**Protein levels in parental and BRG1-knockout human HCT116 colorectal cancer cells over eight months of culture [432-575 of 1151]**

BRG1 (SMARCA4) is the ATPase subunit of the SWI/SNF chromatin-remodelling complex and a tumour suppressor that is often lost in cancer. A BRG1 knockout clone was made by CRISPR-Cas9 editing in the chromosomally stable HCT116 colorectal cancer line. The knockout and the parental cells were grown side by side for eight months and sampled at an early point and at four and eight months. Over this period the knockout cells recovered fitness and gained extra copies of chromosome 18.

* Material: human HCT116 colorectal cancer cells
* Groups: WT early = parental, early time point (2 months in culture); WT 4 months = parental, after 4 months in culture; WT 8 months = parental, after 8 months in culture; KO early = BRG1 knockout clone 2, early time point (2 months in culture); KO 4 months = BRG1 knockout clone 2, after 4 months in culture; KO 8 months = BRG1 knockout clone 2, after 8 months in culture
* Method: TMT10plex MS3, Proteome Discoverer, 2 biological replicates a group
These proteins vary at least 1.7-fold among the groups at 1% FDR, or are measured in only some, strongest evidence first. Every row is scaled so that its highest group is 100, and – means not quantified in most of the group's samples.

Gene,WT early,WT 4 months,WT 8 months,KO early,KO 4 months,KO 8 months
EPHA2,68,68,49,100,90,93
MYO5B,73,72,62,48,95,100
SH3BGRL3,63,57,49,100,97,84
HSPA13,52,52,47,100,79,81
TPD52L1,100,97,90,48,67,64
FAH,48,50,57,100,74,68
UBE2E2,94,100,94,47,51,48
APC,100,91,81,43,55,49
CD44,98,100,84,97,58,43
PSME2,60,52,49,100,80,76
ABCB6,67,59,43,75,89,100
ZBTB7B,100,98,100,53,63,45
IRS2,40,36,28,63,67,100
SEPTIN3,46,44,44,100,77,79
HSPB1,62,54,50,81,85,100
KIF5C,46,47,44,100,79,79
HK1,54,54,52,100,92,91
METTL5,98,100,98,52,59,59
HDAC6,51,50,52,100,78,67
NDRG1,51,48,59,100,75,54
POGLUT3,61,60,51,100,96,98
HOOK1,99,100,95,46,70,71
CD82,47,23,42,68,100,83
MRI1,100,95,89,63,53,51
CTNNB1,100,96,95,52,64,55
HPSE,47,47,43,70,74,100
MCRIP2,94,76,100,28,41,46
FAHD2A,50,49,44,100,82,71
PLCD1,42,44,48,100,66,49
DNAJB4,76,71,69,46,67,100
IREB2,100,91,88,49,56,59
AARSD1,89,92,100,52,58,52
CCS,47,47,49,100,76,72
HSDL1,50,49,50,100,65,61
TP53I3,45,43,35,100,86,70
CDKN1A,48,49,50,93,100,84
MRPL37,89,87,100,49,80,84
SLC27A2,87,95,100,48,63,79
KANK2,57,52,48,100,89,78
PLCG1,50,53,52,100,68,62
LDLRAP1,72,63,46,98,100,97
SOCS6,80,71,68,38,59,100
RRM1,88,89,100,76,59,50
SQLE,100,83,87,48,56,64
TOM1L2,47,45,44,88,100,97
GAA,49,48,54,100,65,58
ISG15,45,49,62,100,88,90
DDB2,51,50,59,92,100,96
SQOR,48,52,55,100,90,77
C18orf32,47,48,49,52,81,100
RPS6KA5,51,53,54,100,69,80
PCK2,76,89,100,80,54,51
KIF13B,54,53,56,100,97,92
POLR3B,89,95,100,50,52,55
SSH3,57,51,51,100,83,69
STK38,74,62,50,100,98,97
THOC1,51,52,54,53,73,100
SLC29A1,100,99,99,49,56,69
LASP1,63,57,51,100,94,82
POLR3D,88,93,100,52,53,59
PPM1F,55,57,50,100,84,80
RAB2B,48,52,49,100,89,95
ASMTL,49,55,61,100,61,56
TMX2,93,95,100,51,68,82
NIPSNAP3A,50,45,40,100,91,81
PSME1,66,56,50,100,81,70
IRGQ,54,53,53,93,83,100
ASNS,99,100,93,71,55,45
RUNX1,61,62,47,86,82,100
CDA,56,51,52,40,100,81
PLS1,91,92,90,51,75,100
MAN1A1,100,74,65,53,50,40
YAP1,57,58,50,100,100,80
CDK5,57,52,49,100,89,89
STIM1,56,57,54,100,97,95
MRPL30,90,84,100,50,77,80
SOD1,52,55,54,100,81,84
FAT1,99,81,55,48,86,100
CSRP2,53,53,50,100,86,81
ALDH16A1,62,52,51,100,82,66
PRXL2C,100,91,94,35,54,98
EPN1,78,70,50,100,89,84
AHNAK2,57,57,49,100,78,56
GNAI2,59,56,52,100,85,80
PHLDB1,54,49,51,100,83,76
MAP3K4,70,86,100,46,56,55
CSRP1,55,54,58,99,100,96
ANLN,59,59,51,69,91,100
RNF213,63,56,48,100,82,76
ARPC5L,97,97,100,53,56,55
CTNNA1,100,95,90,52,66,58
ID3,46,45,38,100,76,59
ELMO2,55,56,49,100,80,77
SAMHD1,54,54,52,94,100,99
GATD3,54,52,56,100,80,75
MSMO1,92,84,100,47,68,84
GDI1,58,56,53,100,86,86
ZCCHC2,78,67,74,40,74,100
STEAP3,86,88,100,53,54,51
NUBPL,100,77,48,88,93,76
CCND1,61,59,52,95,100,91
HYI,49,49,34,92,87,100
CALB2,70,100,44,40,53,65
SRGAP2,59,55,53,100,89,85
NKIRAS1,82,86,100,46,65,79
CENPV,82,95,100,74,55,53
NXN,54,55,53,100,84,73
BRF1,77,72,50,100,97,98
CHMP2B,100,96,97,52,72,71
GALT,43,41,41,100,67,61
YBX3,98,100,100,49,64,76
SERPINB5,78,81,93,52,99,100
PDXK,56,54,58,96,97,100
VPS13C,60,57,53,100,92,81
TMPO,51,55,56,100,68,65
DECR2,47,44,45,100,71,61
ROCK1,53,56,58,58,87,100
TCF7L2,91,92,100,42,49,48
MFGE8,44,51,47,68,96,100
DNAJB6,54,55,52,72,79,100
MRPL33,85,81,100,51,84,85
SCAF4,55,55,54,100,93,91
ALKBH2,95,80,100,46,51,55
NIPSNAP1,51,47,51,100,70,62
CAMK1,49,50,55,100,87,99
RABEP2,64,62,52,100,88,79
PUS1,70,84,100,59,53,53
TANK,95,88,100,100,92,52
PHF6,58,56,52,100,74,71
ASAH1,61,57,48,100,80,68
FGD4,59,62,58,43,100,74
FTL,53,45,46,83,100,92
ITGA6,100,95,67,92,67,52
GABARAPL2,91,100,93,51,80,84
BAG5,77,71,53,100,95,99
WAPL,97,100,100,58,58,55
IFT27,61,56,53,100,87,76
ZNF629,98,93,100,84,62,52
SMAD2,56,52,56,67,87,100
UGP2,56,56,53,100,83,76
IQGAP3,61,58,53,87,100,94
ATL3,55,55,55,93,100,99
F11R,89,86,79,51,82,100
SCAPER,63,64,40,100,92,92